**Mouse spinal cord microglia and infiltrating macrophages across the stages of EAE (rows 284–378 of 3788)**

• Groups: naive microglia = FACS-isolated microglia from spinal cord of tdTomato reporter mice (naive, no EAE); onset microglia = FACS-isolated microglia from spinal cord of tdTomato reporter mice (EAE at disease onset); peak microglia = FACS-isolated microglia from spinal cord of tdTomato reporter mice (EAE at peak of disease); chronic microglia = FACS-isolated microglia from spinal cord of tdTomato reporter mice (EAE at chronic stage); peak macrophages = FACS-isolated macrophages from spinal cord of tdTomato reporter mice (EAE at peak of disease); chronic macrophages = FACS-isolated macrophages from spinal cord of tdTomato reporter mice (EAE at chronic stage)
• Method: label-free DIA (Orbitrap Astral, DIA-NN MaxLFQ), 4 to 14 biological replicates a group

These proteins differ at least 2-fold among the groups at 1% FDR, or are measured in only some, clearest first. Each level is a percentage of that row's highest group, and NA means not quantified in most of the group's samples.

Carbonyl reductase [NADPH] 2 (Cbr2): naive microglia = 100, onset microglia = 40, peak microglia = 8, chronic microglia = 11, peak macrophages = 3, chronic macrophages = 5; Differentially expressed in FDCP 6 (Def6): naive microglia = 29, onset microglia = 25, peak microglia = 41, chronic microglia = 32, peak macrophages = 66, chronic macrophages = 100; Short-chain specific acyl-CoA dehydrogenase, mitochondrial (Acads): naive microglia = 100, onset microglia = 92, peak microglia = 61, chronic microglia = 88, peak macrophages = 22, chronic macrophages = 26; TGF-beta receptor type-1 (Tgfbr1): naive microglia = 100, onset microglia = 93, peak microglia = 36, chronic microglia = 58, peak macrophages = 22, chronic macrophages = 26; Ras association domain-containing protein 4 (Rassf4): naive microglia = 21, onset microglia = 22, peak microglia = 43, chronic microglia = 38, peak macrophages = 93, chronic macrophages = 100; RILP-like protein 1 (Rilpl1): naive microglia = 98, onset microglia = 84, peak microglia = 98, chronic microglia = 100, peak macrophages = 17, chronic macrophages = 23; NAD kinase (Nadk): naive microglia = 19, onset microglia = 22, peak microglia = 44, chronic microglia = 49, peak macrophages = 90, chronic macrophages = 100; 1-acyl-sn-glycerol-3-phosphate acyltransferase gamma (Agpat3): naive microglia = 97, onset microglia = 100, peak microglia = 74, chronic microglia = 96, peak macrophages = 14, chronic macrophages = 20; Alpha-aminoadipic semialdehyde dehydrogenase (Aldh7a1): naive microglia = 100, onset microglia = 93, peak microglia = 88, chronic microglia = 99, peak macrophages = 18, chronic macrophages = 21; Aldehyde dehydrogenase X, mitochondrial (Aldh1b1): naive microglia = 11, onset microglia = 12, peak microglia = 27, chronic microglia = 28, peak macrophages = 100, chronic macrophages = 59; Mixed lineage kinase domain-like protein (Mlkl): naive microglia = 13, onset microglia = 14, peak microglia = 48, chronic microglia = 20, peak macrophages = 100, chronic macrophages = 78; Formin-like protein 3 (Fmnl3): naive microglia = 100, onset microglia = 83, peak microglia = 41, chronic microglia = 62, peak macrophages = 18, chronic macrophages = 21; Calcium/calmodulin-dependent protein kinase type 1 (Camk1): naive microglia = 100, onset microglia = 85, peak microglia = 96, chronic microglia = 84, peak macrophages = 18, chronic macrophages = 26; F-box only protein 50 (Nccrp1): naive microglia = 22, onset microglia = 42, peak microglia = 15, chronic microglia = 7, peak macrophages = 21, chronic macrophages = 100; SH3 and PX domain-containing protein 2B (Sh3pxd2b): naive microglia = 17, onset microglia = 15, peak microglia = 37, chronic microglia = 33, peak macrophages = 100, chronic macrophages = 87; Proline-serine-threonine phosphatase-interacting protein 1 (Pstpip1): naive microglia = NA, onset microglia = 14, peak microglia = 48, chronic microglia = 23, peak macrophages = 100, chronic macrophages = 90; Constitutive coactivator of PPAR-gamma-like protein 2 (Fam120c): naive microglia = 100, onset microglia = 71, peak microglia = 42, chronic microglia = 67, peak macrophages = 17, chronic macrophages = 26; Putative hydrolase DDAH2 (Ddah2): naive microglia = 100, onset microglia = 74, peak microglia = 36, chronic microglia = 52, peak macrophages = 15, chronic macrophages = 15; Uridine-cytidine kinase 2 (Uck2): naive microglia = NA, onset microglia = NA, peak microglia = 22, chronic microglia = 7, peak macrophages = 100, chronic macrophages = 52; Phospholipid-transporting ATPase IF (Atp11b): naive microglia = 21, onset microglia = 21, peak microglia = 32, chronic microglia = 24, peak macrophages = 100, chronic macrophages = 81; Protein NDRG1 (Ndrg1): naive microglia = 11, onset microglia = 12, peak microglia = 11, chronic microglia = 10, peak macrophages = 100, chronic macrophages = 37.
C2 domain-containing protein 5 (C2cd5): naive microglia = 29, onset microglia = 23, peak microglia = 38, chronic microglia = 33, peak macrophages = 78, chronic macrophages = 100; Serine hydrolase RBBP9 (Rbbp9): naive microglia = 97, onset microglia = 100, peak microglia = 44, chronic microglia = 74, peak macrophages = 20, chronic macrophages = 18; F-box only protein 2 (Fbxo2): naive microglia = 91, onset microglia = 56, peak microglia = 100, chronic microglia = 64, peak macrophages = 18, chronic macrophages = 13; Unconventional myosin-Ib (Myo1b): naive microglia = 96, onset microglia = 100, peak microglia = 42, chronic microglia = 37, peak macrophages = 6, chronic macrophages = 14; DNA primase small subunit (Prim1): naive microglia = 21, onset microglia = 18, peak microglia = 100, chronic microglia = 20, peak macrophages = 95, chronic macrophages = 83; CMP-N-acetylneuraminate-beta-galactosamide-alpha-2,3-sialyltransferase 1 (St3gal1): naive microglia = NA, onset microglia = 22, peak microglia = 23, chronic microglia = 14, peak macrophages = 100, chronic macrophages = 60; Signal-induced proliferation-associated 1-like protein 2 (Sipa1l2): naive microglia = 100, onset microglia = 86, peak microglia = 78, chronic microglia = 88, peak macrophages = 26, chronic macrophages = 24; Mucosa-associated lymphoid tissue lymphoma translocation protein 1 homolog (Malt1): naive microglia = 17, onset microglia = 17, peak microglia = 21, chronic microglia = 16, peak macrophages = 100, chronic macrophages = 66; PH and SEC7 domain-containing protein 4 (Psd4): naive microglia = 29, onset microglia = 21, peak microglia = 34, chronic microglia = 26, peak macrophages = 79, chronic macrophages = 100; LanC-like protein 2 (Lancl2): naive microglia = 21, onset microglia = 18, peak microglia = 43, chronic microglia = 30, peak macrophages = 100, chronic macrophages = 90; Structural maintenance of chromosomes protein 4 (Smc4): naive microglia = 15, onset microglia = 15, peak microglia = 84, chronic microglia = 18, peak macrophages = 100, chronic macrophages = 95; Cyclin-dependent kinase 1 (Cdk1): naive microglia = 11, onset microglia = 8, peak microglia = 100, chronic microglia = 9, peak macrophages = 26, chronic macrophages = 38; Chloride intracellular channel protein 4 (Clic4): naive microglia = 10, onset microglia = 9, peak microglia = 28, chronic microglia = 20, peak macrophages = 100, chronic macrophages = 45; Ras and Rab interactor 3 (Rin3): naive microglia = 33, onset microglia = 36, peak microglia = 20, chronic microglia = 32, peak macrophages = 58, chronic macrophages = 100; Interleukin-1 beta (Il1b): naive microglia = NA, onset microglia = NA, peak microglia = 17, chronic microglia = 4, peak macrophages = 100, chronic macrophages = 22; ERO1-like protein alpha (Ero1a): naive microglia = 15, onset microglia = 14, peak microglia = 54, chronic microglia = 30, peak macrophages = 100, chronic macrophages = 49; ADP-ribosyl cyclase/cyclic ADP-ribose hydrolase 2 (Bst1): naive microglia = NA, onset microglia = NA, peak microglia = 34, chronic microglia = 9, peak macrophages = 100, chronic macrophages = 74; Transmembrane protein 201 (Tmem201): naive microglia = 90, onset microglia = 100, peak microglia = 22, chronic microglia = 37, peak macrophages = 12, chronic macrophages = 13; Monoglyceride lipase (Mgll): naive microglia = 100, onset microglia = 92, peak microglia = 22, chronic microglia = 51, peak macrophages = 15, chronic macrophages = 22; Beta-hexosaminidase subunit beta (Hexb): naive microglia = 42, onset microglia = 37, peak microglia = 53, chronic microglia = 100, peak macrophages = 14, chronic macrophages = 12; Epoxide hydrolase 1 (Ephx1): naive microglia = 99, onset microglia = 82, peak microglia = 37, chronic microglia = 100, peak macrophages = 10, chronic macrophages = 16.
Death-associated protein kinase 1 (Dapk1): naive microglia = 19, onset microglia = 21, peak microglia = 22, chronic microglia = 22, peak macrophages = 77, chronic macrophages = 100; Syntenin-1 (Sdcbp): naive microglia = 22, onset microglia = 23, peak microglia = 45, chronic microglia = 21, peak macrophages = 100, chronic macrophages = 67; Antigen-presenting glycoprotein CD1d1 (Cd1d1): naive microglia = 23, onset microglia = 17, peak microglia = 20, chronic microglia = 11, peak macrophages = 100, chronic macrophages = 43; Guanine nucleotide exchange factor for Rab-3A (Rab3il1): naive microglia = 74, onset microglia = 70, peak microglia = 100, chronic microglia = 92, peak macrophages = 22, chronic macrophages = 19; Cysteine and glycine-rich protein 1 (Csrp1): naive microglia = 18, onset microglia = 13, peak microglia = 23, chronic microglia = 19, peak macrophages = 100, chronic macrophages = 69; Integral membrane protein 2B (Itm2b): naive microglia = 88, onset microglia = 100, peak microglia = 66, chronic microglia = 84, peak macrophages = 28, chronic macrophages = 26; Inhibitor of nuclear factor kappa-B kinase subunit beta (Ikbkb): naive microglia = 31, onset microglia = 29, peak microglia = 30, chronic microglia = 28, peak macrophages = 83, chronic macrophages = 100; Interferon-induced very large GTPase 1 (Gvin1): naive microglia = 21, onset microglia = 21, peak microglia = 71, chronic microglia = 35, peak macrophages = 100, chronic macrophages = 100; Runt-related transcription factor 3 (Runx3): naive microglia = NA, onset microglia = NA, peak microglia = 21, chronic microglia = 9, peak macrophages = 99, chronic macrophages = 100; Carnitine O-acetyltransferase (Crat): naive microglia = 100, onset microglia = 100, peak microglia = 70, chronic microglia = 90, peak macrophages = 22, chronic macrophages = 29; Protein disulfide-isomerase A5 (Pdia5): naive microglia = 66, onset microglia = 80, peak microglia = 100, chronic microglia = 91, peak macrophages = 22, chronic macrophages = 23; Integrin alpha-5 (Itga5): naive microglia = 15, onset microglia = 15, peak microglia = 34, chronic microglia = 28, peak macrophages = 100, chronic macrophages = 53; Protein Niban 2 (Niban2): naive microglia = 17, onset microglia = 15, peak microglia = 25, chronic microglia = 17, peak macrophages = 100, chronic macrophages = 88; Paladin (Pald1): naive microglia = 100, onset microglia = 90, peak microglia = 82, chronic microglia = 89, peak macrophages = 21, chronic macrophages = 35; CMRF35-like molecule 8 (Cd300a): naive microglia = 31, onset microglia = 26, peak microglia = 13, chronic microglia = 24, peak macrophages = 60, chronic macrophages = 100; Complement C1q subcomponent subunit C (C1qc): naive microglia = 100, onset microglia = 95, peak microglia = 86, chronic microglia = 96, peak macrophages = 27, chronic macrophages = 19; Nuclear factor NF-kappa-B p100 subunit (Nfkb2): naive microglia = 15, onset microglia = 16, peak microglia = 29, chronic microglia = 39, peak macrophages = 100, chronic macrophages = 66; Threonine synthase-like 2 (Thnsl2): naive microglia = 82, onset microglia = 58, peak microglia = 59, chronic microglia = 100, peak macrophages = 12, chronic macrophages = NA; RAS guanyl-releasing protein 2 (Rasgrp2): naive microglia = NA, onset microglia = NA, peak microglia = 14, chronic microglia = 8, peak macrophages = 100, chronic macrophages = 81; Killer cell lectin-like receptor 2 (Klra2): naive microglia = NA, onset microglia = NA, peak microglia = 17, chronic microglia = 11, peak macrophages = 95, chronic macrophages = 100; KH domain-containing, RNA-binding, signal transduction-associated protein 3 (Khdrbs3): naive microglia = 100, onset microglia = 92, peak microglia = 16, chronic microglia = 12, peak macrophages = NA, chronic macrophages = NA.
Immunity-related GTPase family M protein 1 (Irgm1): naive microglia = 17, onset microglia = 22, peak microglia = 100, chronic microglia = 72, peak macrophages = 83, chronic macrophages = 69; CD48 antigen (Cd48): naive microglia = 24, onset microglia = 24, peak microglia = 25, chronic microglia = 43, peak macrophages = 66, chronic macrophages = 100; Structural maintenance of chromosomes protein 2 (Smc2): naive microglia = 15, onset microglia = 15, peak microglia = 94, chronic microglia = 19, peak macrophages = 96, chronic macrophages = 100; Receptor-type tyrosine-protein phosphatase C (Ptprc): naive microglia = 33, onset microglia = 28, peak microglia = 37, chronic microglia = 37, peak macrophages = 72, chronic macrophages = 100; Lysophospholipid acyltransferase LPCAT4 (Lpcat4): naive microglia = NA, onset microglia = NA, peak microglia = 16, chronic microglia = 8, peak macrophages = 70, chronic macrophages = 100; Nucleoredoxin (Nxn): naive microglia = NA, onset microglia = NA, peak microglia = 25, chronic microglia = 12, peak macrophages = 100, chronic macrophages = 72; Sodium/hydrogen exchanger 9 (Slc9a9): naive microglia = 100, onset microglia = 83, peak microglia = 59, chronic microglia = 51, peak macrophages = 15, chronic macrophages = 33; Golgi membrane protein 1 (Golm1): naive microglia = 68, onset microglia = 69, peak microglia = 100, chronic microglia = 55, peak macrophages = 35, chronic macrophages = 24; General transcription factor II-I (Gtf2i): naive microglia = 85, onset microglia = 100, peak microglia = 27, chronic microglia = 30, peak macrophages = 14, chronic macrophages = 26; Band 4.1-like protein 3 (Epb41l3): naive microglia = 57, onset microglia = 59, peak microglia = 70, chronic microglia = 100, peak macrophages = 24, chronic macrophages = 32; Serine/threonine-protein kinase Nek7 (Nek7): naive microglia = 100, onset microglia = 93, peak microglia = 66, chronic microglia = 65, peak macrophages = 29, chronic macrophages = 24; Tyrosine-protein phosphatase non-receptor type 12 (Ptpn12): naive microglia = 16, onset microglia = 14, peak microglia = 20, chronic microglia = 15, peak macrophages = 100, chronic macrophages = 53; Dehydrogenase/reductase SDR family member 13 (Dhrs13): naive microglia = NA, onset microglia = 18, peak microglia = 40, chronic microglia = 20, peak macrophages = 100, chronic macrophages = 98; Serine/threonine-protein kinase 26 (Stk26): naive microglia = 53, onset microglia = 38, peak microglia = 43, chronic microglia = 15, peak macrophages = 100, chronic macrophages = 76; Vitamin K-dependent protein S (Pros1): naive microglia = 100, onset microglia = 79, peak microglia = 55, chronic microglia = 59, peak macrophages = 12, chronic macrophages = NA; Interferon-inducible GTPase 1 (Iigp1): naive microglia = 8, onset microglia = 10, peak microglia = 100, chronic microglia = 36, peak macrophages = 64, chronic macrophages = 26; Acyl-coenzyme A thioesterase 11 (Acot11): naive microglia = 24, onset microglia = 20, peak microglia = 39, chronic microglia = 29, peak macrophages = 100, chronic macrophages = 74; Sortilin (Sort1): naive microglia = 97, onset microglia = 100, peak microglia = 60, chronic microglia = 56, peak macrophages = 19, chronic macrophages = 22; Lysosomal phospholipase A and acyltransferase (Pla2g15): naive microglia = 89, onset microglia = 78, peak microglia = 59, chronic microglia = 100, peak macrophages = 19, chronic macrophages = 26; Signal transducer and activator of transcription 2 (Stat2): naive microglia = 18, onset microglia = 21, peak microglia = 100, chronic microglia = 61, peak macrophages = 97, chronic macrophages = 91; AP-1 complex subunit sigma-3 (Ap1s3): naive microglia = NA, onset microglia = NA, peak microglia = 12, chronic microglia = 11, peak macrophages = 50, chronic macrophages = 100.
Ras-related protein M-Ras (Mras): naive microglia = 100, onset microglia = 69, peak microglia = 46, chronic microglia = 71, peak macrophages = 18, chronic macrophages = NA; Transcription factor RelB (Relb): naive microglia = 20, onset microglia = 18, peak microglia = 39, chronic microglia = 32, peak macrophages = 100, chronic macrophages = 83; Tropomyosin alpha-4 chain (Tpm4): naive microglia = 21, onset microglia = 22, peak microglia = 42, chronic microglia = 21, peak macrophages = 61, chronic macrophages = 100; T-cell-specific guanine nucleotide triphosphate-binding protein 2 (Tgtp2/Tgtp1): naive microglia = 15, onset microglia = 16, peak microglia = 92, chronic microglia = 35, peak macrophages = 100, chronic macrophages = 81; DNA primase large subunit (Prim2): naive microglia = 21, onset microglia = 19, peak microglia = 90, chronic microglia = 20, peak macrophages = 100, chronic macrophages = 69; Protein MTSS 1 (Mtss1): naive microglia = 34, onset microglia = 37, peak microglia = 24, chronic microglia = 22, peak macrophages = 62, chronic macrophages = 100; Cathepsin G (Ctsg): naive microglia = NA, onset microglia = NA, peak microglia = 10, chronic microglia = 3, peak macrophages = 100, chronic macrophages = 37; [Pyruvate dehydrogenase (acetyl-transferring)] kinase isozyme 1, mitochondrial (Pdk1): naive microglia = 100, onset microglia = 87, peak microglia = 60, chronic microglia = 90, peak macrophages = 30, chronic macrophages = 25; ATP-dependent DNA helicase DDX31 (Ddx31): naive microglia = 80, onset microglia = 100, peak microglia = 50, chronic microglia = 62, peak macrophages = 25, chronic macrophages = 26; L-amino-acid oxidase (Il4i1): naive microglia = 12, onset microglia = NA, peak microglia = 14, chronic microglia = 18, peak macrophages = 49, chronic macrophages = 100; Natural killer cell receptor 2B4 (Cd244): naive microglia = NA, onset microglia = 12, peak microglia = 84, chronic microglia = 27, peak macrophages = 54, chronic macrophages = 100.